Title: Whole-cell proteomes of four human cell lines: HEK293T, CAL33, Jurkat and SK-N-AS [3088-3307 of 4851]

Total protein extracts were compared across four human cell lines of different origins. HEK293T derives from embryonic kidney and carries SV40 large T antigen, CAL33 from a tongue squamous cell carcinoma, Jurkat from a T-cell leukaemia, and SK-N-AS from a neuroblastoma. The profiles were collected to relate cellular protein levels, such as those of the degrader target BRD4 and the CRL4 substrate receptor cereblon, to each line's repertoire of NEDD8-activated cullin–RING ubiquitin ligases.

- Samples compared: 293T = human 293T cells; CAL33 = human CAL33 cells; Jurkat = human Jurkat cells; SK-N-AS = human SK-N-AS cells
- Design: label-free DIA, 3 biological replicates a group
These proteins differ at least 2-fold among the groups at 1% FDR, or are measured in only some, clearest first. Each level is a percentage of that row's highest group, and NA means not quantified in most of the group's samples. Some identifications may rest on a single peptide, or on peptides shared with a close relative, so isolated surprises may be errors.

- FSAF1: 293T = 100, CAL33 = 53, Jurkat = 58, SK-N-AS = 32
- RCC2: 293T = 54, CAL33 = 53, Jurkat = 100, SK-N-AS = 47
- TNRC6B: 293T = 81, CAL33 = 100, Jurkat = 77, SK-N-AS = 40
- LPCAT3: 293T = 36, CAL33 = 100, Jurkat = 54, SK-N-AS = 54
- MGME1: 293T = 94, CAL33 = 100, Jurkat = 45, SK-N-AS = 61
- MCFD2: 293T = 64, CAL33 = 37, Jurkat = 30, SK-N-AS = 100
- CAPZB: 293T = 44, CAL33 = 92, Jurkat = 99, SK-N-AS = 100
- MCTS1: 293T = 96, CAL33 = 49, Jurkat = 100, SK-N-AS = 77
- OSER1: 293T = 64, CAL33 = 100, Jurkat = 42, SK-N-AS = 23
- SEL1L: 293T = 41, CAL33 = 58, Jurkat = 62, SK-N-AS = 100
- HNRNPA3: 293T = 75, CAL33 = 39, Jurkat = 100, SK-N-AS = 67
- NUDT10: 293T = 100, CAL33 = 40, Jurkat = 51, SK-N-AS = 55
- SCAMP1: 293T = 49, CAL33 = 42, Jurkat = 63, SK-N-AS = 100
- ENO1: 293T = 64, CAL33 = 100, Jurkat = 72, SK-N-AS = 42
- NAAA: 293T = 42, CAL33 = 17, Jurkat = 100, SK-N-AS = 16
- PREPL: 293T = 100, CAL33 = 43, Jurkat = 55, SK-N-AS = 78
- METTL26: 293T = 42, CAL33 = 56, Jurkat = 100, SK-N-AS = 83
- HMX3: 293T = 14, CAL33 = 39, Jurkat = 100, SK-N-AS = 33
- MPRIP: 293T = 44, CAL33 = 100, Jurkat = 27, SK-N-AS = 52
- RECQL: 293T = 58, CAL33 = 55, Jurkat = 48, SK-N-AS = 100
- UBE4A: 293T = 60, CAL33 = 47, Jurkat = 100, SK-N-AS = 57
- STAMBPL1: 293T = 21, CAL33 = 30, Jurkat = 89, SK-N-AS = 100
- BRPF3: 293T = 100, CAL33 = 31, Jurkat = 45, SK-N-AS = 47
- EMILIN1: 293T = 29, CAL33 = 48, Jurkat = 20, SK-N-AS = 100
- STARD3NL: 293T = 36, CAL33 = 78, Jurkat = 67, SK-N-AS = 100
- ATG16L1: 293T = 61, CAL33 = 64, Jurkat = 37, SK-N-AS = 100
- PSMD10: 293T = 100, CAL33 = 45, Jurkat = 50, SK-N-AS = 45
- FLII: 293T = 42, CAL33 = 100, Jurkat = 76, SK-N-AS = 53
- MRPL14: 293T = 85, CAL33 = 100, Jurkat = 41, SK-N-AS = 69
- NHSL2: 293T = 24, CAL33 = 13, Jurkat = 15, SK-N-AS = 100
- CENPH: 293T = 100, CAL33 = 38, Jurkat = 95, SK-N-AS = 49
- DIS3L: 293T = 100, CAL33 = 59, Jurkat = 56, SK-N-AS = 31
- SDC3: 293T = 59, CAL33 = 22, Jurkat = 62, SK-N-AS = 100
- GOLM2: 293T = 35, CAL33 = 63, Jurkat = 44, SK-N-AS = 100
- SMIM11: 293T = 57, CAL33 = 34, Jurkat = 100, SK-N-AS = 48
- WDR54: 293T = 86, CAL33 = 36, Jurkat = 100, SK-N-AS = 40
- BCLAF1: 293T = 100, CAL33 = 60, Jurkat = 77, SK-N-AS = 41
- MGST2: 293T = 57, CAL33 = 100, Jurkat = NA, SK-N-AS = 33
- ZNF595: 293T = 44, CAL33 = 30, Jurkat = 22, SK-N-AS = 100
- KIF3B: 293T = 53, CAL33 = 86, Jurkat = 34, SK-N-AS = 100
- ZFPL1: 293T = 47, CAL33 = 98, Jurkat = 50, SK-N-AS = 100
- NT5C2: 293T = 53, CAL33 = 100, Jurkat = 71, SK-N-AS = 45
- DGCR8: 293T = 100, CAL33 = 49, Jurkat = 82, SK-N-AS = 38
- TRAPPC9: 293T = 38, CAL33 = 71, Jurkat = 100, SK-N-AS = 82
- NANP: 293T = 55, CAL33 = 30, Jurkat = 100, SK-N-AS = 53
- RETREG2: 293T = 24, CAL33 = 71, Jurkat = 25, SK-N-AS = 100
- UQCRB: 293T = 65, CAL33 = 100, Jurkat = 40, SK-N-AS = 69
- WRN: 293T = 37, CAL33 = 37, Jurkat = 100, SK-N-AS = 56
- E2F3: 293T = 53, CAL33 = 33, Jurkat = 100, SK-N-AS = 61
- RAB3IP: 293T = 32, CAL33 = 31, Jurkat = 64, SK-N-AS = 100
- MAFF: 293T = NA, CAL33 = 100, Jurkat = 35, SK-N-AS = 34
- POLR1B: 293T = 79, CAL33 = 61, Jurkat = 43, SK-N-AS = 100
- FAM98B: 293T = 49, CAL33 = 51, Jurkat = 100, SK-N-AS = 44
- OCIAD2: 293T = NA, CAL33 = 100, Jurkat = 90, SK-N-AS = 49
- LMAN2: 293T = 46, CAL33 = 56, Jurkat = 64, SK-N-AS = 100
- EHMT2: 293T = 66, CAL33 = 100, Jurkat = 41, SK-N-AS = 100
- KIF23: 293T = 75, CAL33 = 100, Jurkat = 44, SK-N-AS = 51
- PRDX3: 293T = 100, CAL33 = 48, Jurkat = 62, SK-N-AS = 47
- ELMO2: 293T = 55, CAL33 = 35, Jurkat = 41, SK-N-AS = 100
- KLC2: 293T = 91, CAL33 = 100, Jurkat = 45, SK-N-AS = 100
- FAM110C: 293T = NA, CAL33 = 100, Jurkat = 31, SK-N-AS = NA
- DDX51: 293T = 79, CAL33 = 49, Jurkat = 100, SK-N-AS = 45
- ATIC: 293T = 67, CAL33 = 45, Jurkat = 100, SK-N-AS = 87
- FHIP2B: 293T = 35, CAL33 = 74, Jurkat = 56, SK-N-AS = 100
- HOXB6: 293T = 100, CAL33 = NA, Jurkat = 16, SK-N-AS = NA
- CDK5RAP3: 293T = 41, CAL33 = 48, Jurkat = 100, SK-N-AS = 68
- PRKCI: 293T = 72, CAL33 = 100, Jurkat = 35, SK-N-AS = 77
- FBN2: 293T = 100, CAL33 = 21, Jurkat = 76, SK-N-AS = 78
- CHTF18: 293T = 90, CAL33 = 96, Jurkat = 100, SK-N-AS = 44
- MOB1B: 293T = 50, CAL33 = 50, Jurkat = 100, SK-N-AS = 43
- PDE5A: 293T = 20, CAL33 = 30, Jurkat = NA, SK-N-AS = 100
- AIFM1: 293T = 100, CAL33 = 43, Jurkat = 66, SK-N-AS = 44
- ERGIC3: 293T = 48, CAL33 = 91, Jurkat = 50, SK-N-AS = 100
- WWOX: 293T = 49, CAL33 = 31, Jurkat = 100, SK-N-AS = 16
- IREB2: 293T = 85, CAL33 = 100, Jurkat = 86, SK-N-AS = 43
- PYCR2: 293T = 73, CAL33 = 48, Jurkat = 100, SK-N-AS = 49
- CHAF1B: 293T = 100, CAL33 = 60, Jurkat = 86, SK-N-AS = 45
- FOXK1: 293T = 58, CAL33 = 100, Jurkat = 44, SK-N-AS = 63
- GNA12: 293T = 16, CAL33 = 81, Jurkat = NA, SK-N-AS = 100
- DYNC1H1: 293T = 68, CAL33 = 91, Jurkat = 48, SK-N-AS = 100
- KMT2A: 293T = 80, CAL33 = 98, Jurkat = 100, SK-N-AS = 41
- TLN2: 293T = 39, CAL33 = 69, Jurkat = 65, SK-N-AS = 100
- RFX7: 293T = 55, CAL33 = 28, Jurkat = 100, SK-N-AS = 42
- RAB6A: 293T = 52, CAL33 = 100, Jurkat = 68, SK-N-AS = 41
- NFATC3: 293T = 47, CAL33 = 32, Jurkat = 100, SK-N-AS = 43
- MRPL28: 293T = 75, CAL33 = 100, Jurkat = 38, SK-N-AS = 86
- PPIA: 293T = 36, CAL33 = 100, Jurkat = 74, SK-N-AS = 73
- PPM1E: 293T = 100, CAL33 = NA, Jurkat = 23, SK-N-AS = 29
- KANSL1: 293T = 39, CAL33 = 34, Jurkat = 100, SK-N-AS = 69
- UBTD2: 293T = 74, CAL33 = 47, Jurkat = 30, SK-N-AS = 100
- LCLAT1: 293T = 100, CAL33 = 67, Jurkat = 39, SK-N-AS = 91
- SERINC5: 293T = 30, CAL33 = 70, Jurkat = 100, SK-N-AS = 36
- RAB7A: 293T = 38, CAL33 = 100, Jurkat = 51, SK-N-AS = 79
- NAPB: 293T = 100, CAL33 = 23, Jurkat = 79, SK-N-AS = 29
- SMUG1: 293T = 92, CAL33 = 56, Jurkat = 23, SK-N-AS = 100
- CHMP4A: 293T = 59, CAL33 = 35, Jurkat = 100, SK-N-AS = 64
- RAB4A: 293T = 100, CAL33 = 51, Jurkat = 33, SK-N-AS = 68
- FAM177A1: 293T = 30, CAL33 = 49, Jurkat = 40, SK-N-AS = 100
- RNF6: 293T = 14, CAL33 = 49, Jurkat = 100, SK-N-AS = 18
- TIMM13: 293T = 100, CAL33 = 37, Jurkat = 54, SK-N-AS = 47
- GMFB: 293T = 45, CAL33 = 46, Jurkat = 40, SK-N-AS = 100
- RTN4IP1: 293T = 36, CAL33 = 100, Jurkat = 50, SK-N-AS = 65
- DHX34: 293T = 100, CAL33 = 59, Jurkat = 62, SK-N-AS = 37
- PPP1R7: 293T = 52, CAL33 = 43, Jurkat = 100, SK-N-AS = 84
- ABHD12: 293T = 40, CAL33 = 100, Jurkat = 56, SK-N-AS = 95
- UFSP2: 293T = 60, CAL33 = 43, Jurkat = 35, SK-N-AS = 100
- APRT: 293T = 98, CAL33 = 57, Jurkat = 100, SK-N-AS = 38
- DENND4B: 293T = 42, CAL33 = 28, Jurkat = 67, SK-N-AS = 100
- ACTL6A: 293T = 47, CAL33 = 77, Jurkat = 100, SK-N-AS = 60
- ARMC6: 293T = 92, CAL33 = 42, Jurkat = 100, SK-N-AS = 84
- ANP32A: 293T = 71, CAL33 = 45, Jurkat = 100, SK-N-AS = 91
- DNAJC1: 293T = 100, CAL33 = 81, Jurkat = 40, SK-N-AS = 88
- TTF1: 293T = 41, CAL33 = 34, Jurkat = 100, SK-N-AS = 46
- FBXO9: 293T = 97, CAL33 = 58, Jurkat = 34, SK-N-AS = 100
- NPTN: 293T = 54, CAL33 = 100, Jurkat = 45, SK-N-AS = 67
- PSMG2: 293T = 40, CAL33 = 81, Jurkat = 100, SK-N-AS = 75
- FAM120C: 293T = 29, CAL33 = 41, Jurkat = 46, SK-N-AS = 100
- PYM1: 293T = 57, CAL33 = 100, Jurkat = 40, SK-N-AS = 62
- ANKRD2: 293T = 23, CAL33 = 100, Jurkat = 15, SK-N-AS = 21
- MACC1: 293T = NA, CAL33 = 100, Jurkat = 56, SK-N-AS = 18
- LGMN: 293T = 100, CAL33 = 37, Jurkat = 67, SK-N-AS = 57
- ABHD13: 293T = 24, CAL33 = 84, Jurkat = 96, SK-N-AS = 100
- IQGAP2: 293T = 52, CAL33 = 53, Jurkat = 100, SK-N-AS = 27
- GTF3C1: 293T = 100, CAL33 = 46, Jurkat = 76, SK-N-AS = 74
- KDM3A: 293T = 72, CAL33 = 47, Jurkat = 100, SK-N-AS = 39
- TASP1: 293T = 25, CAL33 = 100, Jurkat = 90, SK-N-AS = 28
- VAMP4: 293T = 68, CAL33 = 38, Jurkat = 73, SK-N-AS = 100
- BTD: 293T = 100, CAL33 = 14, Jurkat = NA, SK-N-AS = NA
- MYL6: 293T = 41, CAL33 = 100, Jurkat = 69, SK-N-AS = 44
- LPIN2: 293T = 92, CAL33 = 22, Jurkat = 28, SK-N-AS = 100
- AHCY: 293T = 55, CAL33 = 100, Jurkat = 43, SK-N-AS = 61
- CENPF: 293T = 69, CAL33 = 46, Jurkat = 94, SK-N-AS = 100
- TUFM: 293T = 59, CAL33 = 95, Jurkat = 47, SK-N-AS = 100
- MND1: 293T = 45, CAL33 = 30, Jurkat = 100, SK-N-AS = 41
- TKT: 293T = 51, CAL33 = 87, Jurkat = 100, SK-N-AS = 47
- NDNF: 293T = 33, CAL33 = NA, Jurkat = NA, SK-N-AS = 100
- NOTCH2: 293T = 100, CAL33 = 34, Jurkat = 35, SK-N-AS = 26
- COL3A1: 293T = 39, CAL33 = 20, Jurkat = 22, SK-N-AS = 100
- ZFYVE16: 293T = 100, CAL33 = 98, Jurkat = 42, SK-N-AS = 79
- ENTR1: 293T = 89, CAL33 = 37, Jurkat = 27, SK-N-AS = 100
- CHMP2B: 293T = 100, CAL33 = 41, Jurkat = 42, SK-N-AS = 34
- TLCD1: 293T = 100, CAL33 = 46, Jurkat = NA, SK-N-AS = 21
- COX6B1: 293T = 100, CAL33 = 85, Jurkat = 93, SK-N-AS = 45
- PIP4P2: 293T = NA, CAL33 = NA, Jurkat = 14, SK-N-AS = 100
- CD276: 293T = 41, CAL33 = 100, Jurkat = 22, SK-N-AS = 70
- DCAF1: 293T = 100, CAL33 = 53, Jurkat = 70, SK-N-AS = 45
- CIR1: 293T = 48, CAL33 = 42, Jurkat = 100, SK-N-AS = 37
- TUT7: 293T = 54, CAL33 = 100, Jurkat = 56, SK-N-AS = 42
- MIOS: 293T = 65, CAL33 = 100, Jurkat = 43, SK-N-AS = 60
- ERP29: 293T = 36, CAL33 = 55, Jurkat = 41, SK-N-AS = 100
- PAPOLA: 293T = 100, CAL33 = 76, Jurkat = 40, SK-N-AS = 66
- WDR44: 293T = 100, CAL33 = 45, Jurkat = 41, SK-N-AS = 58
- ARPC5: 293T = 40, CAL33 = 58, Jurkat = 100, SK-N-AS = 84
- EIF4G1: 293T = 74, CAL33 = 100, Jurkat = 45, SK-N-AS = 63
- HTATIP2: 293T = 34, CAL33 = 100, Jurkat = NA, SK-N-AS = 94
- CENPU: 293T = 85, CAL33 = 37, Jurkat = 100, SK-N-AS = 39
- WDR47: 293T = 33, CAL33 = 100, Jurkat = 73, SK-N-AS = 45
- SMAD5: 293T = 100, CAL33 = 33, Jurkat = 49, SK-N-AS = 72
- TRAF2: 293T = 55, CAL33 = 100, Jurkat = 36, SK-N-AS = 49
- TMA7: 293T = 97, CAL33 = 34, Jurkat = 100, SK-N-AS = 46
- NUDT1: 293T = 37, CAL33 = 61, Jurkat = 100, SK-N-AS = 88
- IFITM3: 293T = 17, CAL33 = 100, Jurkat = 28, SK-N-AS = 53
- FTSJ3: 293T = 59, CAL33 = 45, Jurkat = 47, SK-N-AS = 100
- AP3D1: 293T = 71, CAL33 = 100, Jurkat = 47, SK-N-AS = 100
- TRIM3: 293T = 42, CAL33 = 38, Jurkat = 19, SK-N-AS = 100
- POLR1A: 293T = 86, CAL33 = 71, Jurkat = 47, SK-N-AS = 100
- TM4SF1: 293T = NA, CAL33 = 100, Jurkat = NA, SK-N-AS = 29
- BNIP2: 293T = 39, CAL33 = 71, Jurkat = 100, SK-N-AS = 89
- PIGX: 293T = 23, CAL33 = 100, Jurkat = 87, SK-N-AS = 93
- IQGAP3: 293T = 40, CAL33 = 76, Jurkat = 30, SK-N-AS = 100
- NCOR2: 293T = 40, CAL33 = 75, Jurkat = 87, SK-N-AS = 100
- BPTF: 293T = 100, CAL33 = 47, Jurkat = 91, SK-N-AS = 66
- RIDA: 293T = 100, CAL33 = 97, Jurkat = 39, SK-N-AS = 84
- CNNM2: 293T = 100, CAL33 = NA, Jurkat = 34, SK-N-AS = 18
- LAMB3: 293T = 25, CAL33 = 100, Jurkat = 21, SK-N-AS = 28
- MFF: 293T = 42, CAL33 = 100, Jurkat = 61, SK-N-AS = 78
- TRIP4: 293T = 62, CAL33 = 100, Jurkat = 47, SK-N-AS = 84
- ZPR1: 293T = 66, CAL33 = 60, Jurkat = 100, SK-N-AS = 45
- CMPK1: 293T = 43, CAL33 = 100, Jurkat = 73, SK-N-AS = 81
- GNL3L: 293T = 100, CAL33 = 46, Jurkat = 86, SK-N-AS = 41
- NCSTN: 293T = 58, CAL33 = 57, Jurkat = 36, SK-N-AS = 100
- GEMIN4: 293T = 100, CAL33 = 52, Jurkat = 56, SK-N-AS = 46
- ALAD: 293T = 45, CAL33 = 62, Jurkat = 100, SK-N-AS = 76
- SYNPO2: 293T = 32, CAL33 = 26, Jurkat = 27, SK-N-AS = 100
- RBKS: 293T = 41, CAL33 = 100, Jurkat = 63, SK-N-AS = 23
- POLE: 293T = 100, CAL33 = 52, Jurkat = 49, SK-N-AS = 52
- PAIP1: 293T = 59, CAL33 = 93, Jurkat = 40, SK-N-AS = 100
- ZNF462: 293T = 31, CAL33 = 52, Jurkat = 24, SK-N-AS = 100
- ARHGEF12: 293T = 81, CAL33 = 100, Jurkat = 42, SK-N-AS = 57
- CHPF2: 293T = 56, CAL33 = 48, Jurkat = 36, SK-N-AS = 100
- C1QBP: 293T = 100, CAL33 = 71, Jurkat = 76, SK-N-AS = 44
- SMS: 293T = 46, CAL33 = 100, Jurkat = 52, SK-N-AS = 100
- SULF2: 293T = 30, CAL33 = 100, Jurkat = NA, SK-N-AS = NA
- BIN2: 293T = 44, CAL33 = 25, Jurkat = 100, SK-N-AS = 51
- ANK2: 293T = 100, CAL33 = 33, Jurkat = 34, SK-N-AS = 78
- UAP1L1: 293T = 73, CAL33 = 100, Jurkat = 57, SK-N-AS = 40
- ACTR3: 293T = 46, CAL33 = 81, Jurkat = 100, SK-N-AS = 76
- HIKESHI: 293T = 75, CAL33 = 65, Jurkat = 100, SK-N-AS = 45
- RPS6KC1: 293T = 37, CAL33 = 45, Jurkat = 24, SK-N-AS = 100
- UNG: 293T = 96, CAL33 = 100, Jurkat = 92, SK-N-AS = 40
- CNNM4: 293T = 73, CAL33 = 100, Jurkat = 49, SK-N-AS = 35
- CUL1: 293T = 100, CAL33 = 88, Jurkat = 48, SK-N-AS = 100
- EFCAB2: 293T = 32, CAL33 = 15, Jurkat = 36, SK-N-AS = 100
- NME2: 293T = 73, CAL33 = 42, Jurkat = 47, SK-N-AS = 100
- MTHFD1: 293T = 98, CAL33 = 48, Jurkat = 100, SK-N-AS = 73
- MLH1: 293T = NA, CAL33 = 47, Jurkat = 100, SK-N-AS = 58
- TXNDC5: 293T = 51, CAL33 = 49, Jurkat = 48, SK-N-AS = 100
- SLC25A46: 293T = 35, CAL33 = 44, Jurkat = 73, SK-N-AS = 100
- SNRNP27: 293T = 72, CAL33 = 43, Jurkat = 100, SK-N-AS = 71
- CHN1: 293T = 42, CAL33 = NA, Jurkat = 52, SK-N-AS = 100
- ASNSD1: 293T = 100, CAL33 = 27, Jurkat = 35, SK-N-AS = 39
- PLPBP: 293T = 48, CAL33 = 49, Jurkat = 100, SK-N-AS = 65
- RASSF7: 293T = 52, CAL33 = 100, Jurkat = 41, SK-N-AS = 25
- GOLGA5: 293T = 66, CAL33 = 97, Jurkat = 47, SK-N-AS = 100
- PTPN21: 293T = 18, CAL33 = 24, Jurkat = 100, SK-N-AS = 53
- CCDC102A: 293T = 75, CAL33 = 51, Jurkat = 13, SK-N-AS = 100
- RAB30: 293T = NA, CAL33 = 100, Jurkat = 18, SK-N-AS = 45
- EEF1D: 293T = 47, CAL33 = 100, Jurkat = 54, SK-N-AS = 79
- IVNS1ABP: 293T = 52, CAL33 = 43, Jurkat = 97, SK-N-AS = 100
- CEP152: 293T = 36, CAL33 = 54, Jurkat = 100, SK-N-AS = 42